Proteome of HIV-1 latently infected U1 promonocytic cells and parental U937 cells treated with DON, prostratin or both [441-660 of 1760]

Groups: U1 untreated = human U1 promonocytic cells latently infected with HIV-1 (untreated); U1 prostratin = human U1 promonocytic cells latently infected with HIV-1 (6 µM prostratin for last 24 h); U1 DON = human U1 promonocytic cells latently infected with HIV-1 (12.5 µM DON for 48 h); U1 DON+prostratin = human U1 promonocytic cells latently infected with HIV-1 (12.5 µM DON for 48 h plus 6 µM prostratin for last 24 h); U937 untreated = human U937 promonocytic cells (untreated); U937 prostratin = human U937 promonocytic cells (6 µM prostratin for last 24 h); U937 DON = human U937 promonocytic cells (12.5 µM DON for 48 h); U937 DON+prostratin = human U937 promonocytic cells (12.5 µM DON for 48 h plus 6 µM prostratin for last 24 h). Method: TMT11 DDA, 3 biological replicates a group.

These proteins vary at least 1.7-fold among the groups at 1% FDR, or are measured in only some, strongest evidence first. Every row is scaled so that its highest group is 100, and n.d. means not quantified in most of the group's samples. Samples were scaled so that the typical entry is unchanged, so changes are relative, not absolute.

symbol	protein	U1 untreated	U1 prostratin	U1 DON	U1 DON+prostratin	U937 untreated	U937 prostratin	U937 DON	U937 DON+prostratin
BRIX1	Ribosome biogenesis protein BRX1 homolog	74	73	48	46	100	96	44	41
ICAM3	Intercellular adhesion molecule 3	41	43	49	48	72	74	100	88
ACSS1	Acetyl-coenzyme A synthetase 2-like, mitochondrial	59	47	71	69	69	69	100	99
FLOT1	Flotillin-1	74	79	92	100	48	54	59	64
NMI	N-myc-interactor	39	51	63	60	59	83	97	100
IRGQ	Immunity-related GTPase family Q protein	54	100	56	75	43	49	43	46
RAN	GTP-binding nuclear protein Ran	53	49	54	58	98	96	100	97
HLA-A	HLA class I histocompatibility antigen, A alpha chain	68	39	58	57	66	77	89	100
RFC4	Replication factor C subunit 4	56	49	56	51	89	94	98	100
YES1	Tyrosine-protein kinase Yes	32	31	35	40	65	100	84	98
MBP	Myelin basic protein	79	100	56	56	64	73	35	40
FKBP1A	Peptidyl-prolyl cis-trans isomerase FKBP1A	53	50	50	42	87	100	95	89
CYB5R4	Cytochrome b5 reductase 4	45	50	47	48	90	100	83	87
PML	Protein PML	47	46	56	57	100	90	96	93
H2BC26	Histone H2B type 3-B	100	73	80	77	43	28	40	30
NCF4	Neutrophil cytosol factor 4	59	100	87	75	58	45	56	54
REEP5	Receptor expression-enhancing protein 5	59	71	44	44	100	99	61	50
ALDH1B1	Aldehyde dehydrogenase X, mitochondrial	100	68	86	76	45	42	48	48
PLOD3	Multifunctional procollagen lysine hydroxylase and glycosyltransferase LH3	100	98	87	84	47	48	44	47
RNF181	E3 ubiquitin-protein ligase RNF181	76	100	47	51	76	51	34	31
ARHGEF6	Rho guanine nucleotide exchange factor 6	52	45	49	46	92	100	82	81
GNL3	Guanine nucleotide-binding protein-like 3	100	73	46	42	96	88	42	42
EHD2	EH domain-containing protein 2	53	99	84	100	32	32	38	44
ARHGEF40	Rho guanine nucleotide exchange factor 40	78	83	97	100	41	46	56	54
GIGYF1	GRB10-interacting GYF protein 1	100	85	67	64	47	37	33	37
TUBB6	Tubulin beta-6 chain	82	100	82	83	42	44	47	51
NXT2	NTF2-related export protein 2	38	37	42	38	83	85	100	89
IDH2	Isocitrate dehydrogenase [NADP], mitochondrial	50	44	65	62	68	79	97	100
SUMF1	Formylglycine-generating enzyme	99	94	100	92	48	41	32	40
RPL36AL	Ribosomal protein eL42-like	24	21	18	18	76	100	27	32
STEEP1	STING ER exit protein	53	49	43	39	100	96	66	66
SORBS3	Vinexin	89	91	100	87	47	53	43	47
SETDB1	Histone-lysine N-methyltransferase SETDB1	100	97	97	92	50	49	44	41
PTPRE	Receptor-type tyrosine-protein phosphatase epsilon	44	100	47	53	41	70	46	60
EBNA1BP2	Probable rRNA-processing protein EBP2	79	72	49	49	93	100	37	38
UTP6	U3 small nucleolar RNA-associated protein 6 homolog	100	89	51	52	90	83	46	44
ANTXR2	Anthrax toxin receptor 2	81	82	77	69	58	100	43	48
SLC39A7	Zinc transporter SLC39A7	69	71	96	100	42	34	64	50
ANXA1	Annexin A1	45	98	58	64	83	100	89	95
TMEM87B	Transmembrane protein 87B	58	100	60	70	35	42	32	34
AGAP2	Arf-GAP with GTPase, ANK repeat and PH domain-containing protein 2	35	33	36	40	74	83	95	100
SLC25A6	ADP/ATP translocase 3	89	100	83	81	53	50	58	54
CPVL	Probable serine carboxypeptidase CPVL	100	78	99	93	46	42	53	51
TTK	Dual specificity protein kinase TTK	65	56	46	43	100	88	53	52
NKTR	NK-tumor recognition protein	36	47	83	100	25	25	28	34
ACTL8	Actin-like protein 8	100	74	93	84	44	40	43	43
VASP	Vasodilator-stimulated phosphoprotein	61	100	69	84	49	69	48	56
STK24	Serine/threonine-protein kinase 24	68	100	71	70	56	65	46	45
PPP1R7	Protein phosphatase 1 regulatory subunit 7	50	47	56	53	84	93	98	100
CRYBG1	Beta/gamma crystallin domain-containing protein 1	58	65	51	49	100	96	72	69
CCDC124	Coiled-coil domain-containing protein 124	100	83	72	85	62	51	45	42
DNM3	Dynamin-3	39	44	47	43	76	100	88	99
IL17RA	Interleukin-17 receptor A	61	100	52	59	36	55	35	45
TPM3	Tropomyosin alpha-3 chain	79	100	84	89	54	57	48	50
ITPA	Inosine triphosphate pyrophosphatase	47	40	51	46	76	89	92	100
ABHD11	sn-1-specific diacylglycerol lipase ABHD11	78	63	100	98	46	45	62	67
RIOK2	Serine/threonine-protein kinase RIO2	94	92	61	56	100	95	39	42
SRSF4	Serine/arginine-rich splicing factor 4	47	51	52	53	78	86	100	100
BAG3	BAG family molecular chaperone regulator 3	68	93	72	100	40	66	38	46
METTL9	Protein-L-histidine N-pros-methyltransferase	59	89	100	89	45	45	49	53
PALM2AKAP2	PALM2-AKAP2 fusion protein	100	68	71	71	73	67	54	47
MRC2	C-type mannose receptor 2	100	64	64	46	96	60	78	53
GATD3B	Glutamine amidotransferase-like class 1 domain-containing protein 3B, mitochondrial	58	47	70	61	68	68	98	100
PREX1	Phosphatidylinositol 3,4,5-trisphosphate-dependent Rac exchanger 1 protein	43	48	80	100	26	30	30	34
AZI2	5-azacytidine-induced protein 2	90	81	100	87	55	42	61	58
SPTBN1	Spectrin beta chain, non-erythrocytic 1	100	89	77	69	69	78	52	47
IKBIP	Inhibitor of nuclear factor kappa-B kinase-interacting protein	77	100	70	69	52	48	45	48
DCXR	L-xylulose reductase	54	48	70	70	76	72	100	98
ALDH18A1	Delta-1-pyrroline-5-carboxylate synthase	100	90	84	81	57	52	51	54
INF2	Inverted formin-2	96	100	73	67	49	46	40	38
RAB1A	Ras-related protein Rab-1A	84	100	90	96	49	51	56	56
ATP1B1	Sodium/potassium-transporting ATPase subunit beta-1	38	55	38	42	72	100	83	85
MAP2K6	Dual specificity mitogen-activated protein kinase kinase 6	33	27	35	33	72	100	78	81
HS1BP3	HCLS1-binding protein 3	100	92	86	80	46	51	51	52
ETFB	Electron transfer flavoprotein subunit beta	49	48	71	65	67	66	95	100
TANK	TRAF family member-associated NF-kappa-B activator	68	100	77	90	42	46	37	43
WIPF1	WAS/WASL-interacting protein family member 1	63	100	87	74	32	31	37	35
CUL4B	Cullin-4B	46	56	48	53	94	100	73	70
ARHGAP45	Rho GTPase-activating protein 45	51	53	54	55	83	100	88	92
POLRMT	DNA-directed RNA polymerase, mitochondrial	100	69	93	98	58	45	58	50
PCYOX1L	Prenylcysteine oxidase 1-like	53	48	67	68	73	71	99	100
FSD1L	FSD1-like protein	58	57	99	100	33	40	68	68
HSPE1	10 kDa heat shock protein, mitochondrial	92	80	100	89	48	46	56	62
GPT2	Alanine aminotransferase 2	100	52	80	63	48	38	41	38
ERAP1	Endoplasmic reticulum aminopeptidase 1	47	50	55	55	66	72	90	100
COA4	Cytochrome c oxidase assembly factor 4 homolog, mitochondrial	54	35	47	43	100	71	71	65
RPA3	Replication protein A 14 kDa subunit	43	44	46	40	77	92	97	100
ATP23	Mitochondrial inner membrane protease ATP23 homolog	55	40	57	51	77	76	93	100
PLK1	Serine/threonine-protein kinase PLK1	100	90	77	74	78	61	48	46
TKFC	Triokinase/FMN cyclase	61	50	59	62	96	100	95	95
NUDT1	Oxidized purine nucleoside triphosphate hydrolase	56	45	59	60	79	76	95	100
RPRD1A	Regulation of nuclear pre-mRNA domain-containing protein 1A	54	47	63	62	79	75	100	100
CHAF1A	Chromatin assembly factor 1 subunit A	67	60	49	45	100	97	83	75
ETS1	Protein C-ets-1	42	59	54	41	84	100	73	69
RPS19	Small ribosomal subunit protein eS19	100	91	54	52	72	63	44	41
SUMO1	Small ubiquitin-related modifier 1	100	92	86	97	63	68	46	48
ETFA	Electron transfer flavoprotein subunit alpha, mitochondrial	56	50	64	59	72	71	98	100
ADD1	Alpha-adducin	46	64	38	38	87	100	60	56
SEC61B	Protein transport protein Sec61 subunit beta	50	66	90	100	39	40	67	60
HNRNPLL	Heterogeneous nuclear ribonucleoprotein L-like	44	46	46	47	84	100	97	90
MPP1	55 kDa erythrocyte membrane protein	58	46	68	62	79	85	100	94
MICAL1	[F-actin]-monooxygenase MICAL1	36	32	39	42	94	95	92	100
DHPS	Deoxyhypusine synthase	100	86	64	65	75	59	39	42
EMILIN2	EMILIN-2	79	83	100	93	37	37	31	30
GBE1	1,4-alpha-glucan-branching enzyme	93	95	100	100	55	60	52	54
THEMIS2	Protein THEMIS2	47	59	50	51	93	83	96	100
TWF1	Twinfilin-1	48	58	44	49	94	100	83	84
GNG2	Guanine nucleotide-binding protein G(I)/G(S)/G(O) subunit gamma-2	35	36	39	38	71	87	86	100
SLC1A4	Neutral amino acid transporter A	100	98	79	78	89	54	72	44
PDLIM7	PDZ and LIM domain protein 7	80	90	93	100	50	59	62	70
DUT	Deoxyuridine 5'-triphosphate nucleotidohydrolase, mitochondrial	56	46	51	55	100	79	80	77
BMS1	Ribosome biogenesis protein BMS1 homolog	83	70	42	41	100	87	49	45
HSPD1	60 kDa heat shock protein, mitochondrial	92	79	100	91	52	49	59	62
ANO10	Anoctamin-10	75	80	100	98	41	38	43	47
NUDT15	Nucleotide triphosphate diphosphatase NUDT15	56	54	53	39	73	85	92	100
GM2A	Ganglioside GM2 activator	84	77	100	91	45	46	50	50
PXN	Paxillin	50	85	47	57	86	90	95	100
GMNN	Geminin	56	46	76	71	100	83	99	96
TBXAS1	Thromboxane-A synthase	46	76	61	63	68	81	91	100
VAMP8	Vesicle-associated membrane protein 8	100	57	93	79	85	51	63	48
HNRNPDL	Heterogeneous nuclear ribonucleoprotein D-like	56	51	42	42	100	99	82	83
GALNT2	Polypeptide N-acetylgalactosaminyltransferase 2	88	79	100	95	46	44	64	60
OAS2	2'-5'-oligoadenylate synthase 2	38	31	34	33	94	90	100	96
RAB32	Ras-related protein Rab-32	85	62	100	98	53	46	62	64
RPL27	Large ribosomal subunit protein eL27	47	75	45	45	94	100	64	61
CISD1	CDGSH iron-sulfur domain-containing protein 1	43	43	51	49	67	73	100	100
CARS2	Probable cysteine--tRNA ligase, mitochondrial	97	82	100	96	55	50	62	62
ACSL4	Long-chain-fatty-acid--CoA ligase 4	61	69	52	52	100	97	84	79
SULT1A1	Sulfotransferase 1A1	78	100	93	93	46	51	57	57
GLS	Glutaminase kidney isoform, mitochondrial	78	100	67	71	53	62	50	52
KBTBD11	Kelch repeat and BTB domain-containing protein 11	97	58	100	88	49	51	62	60
MPG	DNA-3-methyladenine glycosylase	83	100	69	70	60	52	52	50
AKR1C2	Aldo-keto reductase family 1 member C2	32	32	32	34	98	92	96	100
POLE4	DNA polymerase epsilon subunit 4	57	48	49	48	100	87	81	79
NCL	Nucleolin	100	79	76	72	67	58	52	49
OAS3	2'-5'-oligoadenylate synthase 3	40	54	50	56	71	73	100	97
FMR1	Fragile X messenger ribonucleoprotein 1	45	47	53	56	85	97	99	100
MUTYH	Adenine DNA glycosylase	30	35	78	100	22	29	48	51
SEC63	Translocation protein SEC63 homolog	47	53	57	59	70	75	98	100
VLDLR	Very low-density lipoprotein receptor	100	69	77	73	45	39	32	32
ALDOA	Fructose-bisphosphate aldolase A	100	97	87	87	69	70	50	51
AKAP17A	A-kinase anchor protein 17A	69	80	97	100	51	51	68	66
CTSZ	Cathepsin Z	100	72	70	58	44	47	42	40
GALNT7	N-acetylgalactosaminyltransferase 7	94	92	98	100	52	45	64	62
RPS10	Small ribosomal subunit protein eS10	100	91	66	70	73	70	55	51
TXN2	Thioredoxin, mitochondrial	49	44	54	46	72	74	91	100
CTSB	Cathepsin B	67	100	74	75	50	65	49	48
EMC10	ER membrane protein complex subunit 10	19	20	29	32	89	92	93	100
KCNAB1	Voltage-gated potassium channel subunit beta-1	21	21	22	24	100	84	88	86
TBRG4	FAST kinase domain-containing protein 4	100	76	59	58	68	61	51	50
HACD4	Very-long-chain (3R)-3-hydroxyacyl-CoA dehydratase 4	35	36	48	51	59	54	92	100
STAT3	Signal transducer and activator of transcription 3	58	65	56	51	87	100	68	71
DNAJB14	DnaJ homolog subfamily B member 14	75	100	65	73	48	50	35	40
DYNLL2	Dynein light chain 2, cytoplasmic	49	41	66	65	70	73	100	89
UFM1	Ubiquitin-fold modifier 1	64	67	55	39	78	100	84	98
SLC16A3	Monocarboxylate transporter 4	100	94	72	71	53	46	54	46
PTK2B	Protein-tyrosine kinase 2-beta	81	100	80	82	57	72	52	54
ARRB1	Beta-arrestin-1	51	57	53	52	84	100	89	95
GBP5	Guanylate-binding protein 5	33	46	44	46	100	96	67	73
FYN	Tyrosine-protein kinase Fyn	43	44	42	47	80	97	86	100
MYO1G	Unconventional myosin-Ig	78	74	100	96	50	58	76	81
PIK3AP1	Phosphoinositide 3-kinase adapter protein 1	72	93	100	83	69	45	85	62
PPP1R9B	Neurabin-2	60	43	49	46	100	91	71	63
AGPS	Alkyldihydroxyacetonephosphate synthase, peroxisomal	94	86	100	96	54	53	66	66
RPS25	Small ribosomal subunit protein eS25	61	57	46	40	79	100	57	52
PAK2	Serine/threonine-protein kinase PAK 2	62	68	53	52	93	100	79	82
TGFB1I1	Transforming growth factor beta-1-induced transcript 1 protein	55	100	86	66	34	37	40	45
ARPC4	Actin-related protein 2/3 complex subunit 4	85	100	85	92	53	60	54	51
OPTN	Optineurin	53	100	71	79	44	67	48	52
MGST1	Microsomal glutathione S-transferase 1	96	100	98	95	44	45	53	57
PPA1	Inorganic pyrophosphatase	64	47	60	50	97	94	96	100
ATAD3A	ATPase family AAA domain-containing protein 3A	53	49	53	53	83	77	94	100
CHMP4B	Charged multivesicular body protein 4b	73	100	63	67	70	80	49	49
GSTK1	Glutathione S-transferase kappa 1	51	49	60	59	70	72	92	100
CCDC137	Coiled-coil domain-containing protein 137	100	54	41	39	53	45	39	33
ARHGAP27	Rho GTPase-activating protein 27	46	57	65	68	64	80	89	100
HLTF	Helicase-like transcription factor	100	63	57	68	67	48	36	34
SFXN1	Sideroflexin-1	75	68	92	100	48	49	68	71
LCP2	Lymphocyte cytosolic protein 2	85	100	64	64	62	84	50	59
HEXA	Beta-hexosaminidase subunit alpha	60	47	70	63	82	75	100	97
GTPBP1	GTP-binding protein 1	47	49	58	57	74	82	91	100
MRE11	Double-strand break repair protein MRE11	54	57	58	57	83	94	95	100
HLA-E	HLA class I histocompatibility antigen, alpha chain E	48	100	41	45	39	74	37	48
WDFY1	WD repeat and FYVE domain-containing protein 1	89	70	100	95	47	49	61	62
RBCK1	RanBP-type and C3HC4-type zinc finger-containing protein 1	66	59	91	100	42	45	51	53
RCN1	Reticulocalbin-1	56	50	60	63	74	71	94	100
LIPA	Lysosomal acid lipase/cholesteryl ester hydrolase	53	69	45	45	100	97	79	82
ATG7	Ubiquitin-like modifier-activating enzyme ATG7	90	100	86	85	52	56	56	59
ZNF706	Zinc finger protein 706	100	83	48	49	72	54	33	30
BTF3	Transcription factor BTF3	95	100	61	62	93	85	46	45
KIF26B	Kinesin-like protein KIF26B	24	22	29	25	96	100	57	49
GPD2	Glycerol-3-phosphate dehydrogenase, mitochondrial	71	77	100	95	44	50	60	62
MARCKS	Myristoylated alanine-rich C-kinase substrate	59	41	40	46	100	93	54	53
PSMB5	Proteasome subunit beta type-5	73	100	59	70	53	63	48	51
LIMA1	LIM domain and actin-binding protein 1	100	96	82	94	83	53	61	50
RPL15	Large ribosomal subunit protein eL15	83	73	50	47	100	86	53	52
RUFY1	RUN and FYVE domain-containing protein 1	81	73	83	100	55	50	49	49
ARHGAP18	Rho GTPase-activating protein 18	35	100	41	53	63	98	62	83
SPPL2A	Signal peptide peptidase-like 2A	40	64	43	41	90	100	97	88
SLC25A5	ADP/ATP translocase 2	57	59	53	50	86	93	100	92
BCAP29	B-cell receptor-associated protein 29	53	72	87	100	42	53	77	84
OLA1	Obg-like ATPase 1	100	86	96	91	56	55	57	56
YWHAG	14-3-3 protein gamma	100	97	87	90	64	64	53	53
CCDC97	Coiled-coil domain-containing protein 97	43	48	59	55	67	72	93	100
EZR	Ezrin	51	54	56	60	83	100	79	83
PSMB6	Proteasome subunit beta type-6	96	100	79	83	64	66	53	54
BZW1	eIF5-mimic protein 2	79	100	73	74	60	52	52	52
ANO6	Anoctamin-6	51	55	52	54	79	88	100	95
CKAP2L	Cytoskeleton-associated protein 2-like	55	55	97	100	38	35	51	42
SP100	Nuclear autoantigen Sp-100	85	100	92	91	55	54	55	50
PTGR2	Prostaglandin reductase 2	59	50	66	64	76	71	100	100
C1orf198	Uncharacterized protein C1orf198	82	68	100	94	46	44	46	42
SORD	Sorbitol dehydrogenase	62	49	63	62	93	100	82	85
CBX8	Chromobox protein homolog 8	39	35	52	50	58	55	100	92
MRI1	Methylthioribose-1-phosphate isomerase	98	82	98	100	60	58	56	56
SCRN2	Secernin-2	45	36	54	48	90	82	100	100
FCAR	Immunoglobulin alpha Fc receptor	34	100	44	48	33	57	51	72
IFI30	Gamma-interferon-inducible lysosomal thiol reductase	89	79	90	100	46	40	41	38
SIGLEC5	Sialic acid-binding Ig-like lectin 5	63	75	100	87	54	40	59	52
RNASE3	Eosinophil cationic protein	81	56	100	94	39	44	47	47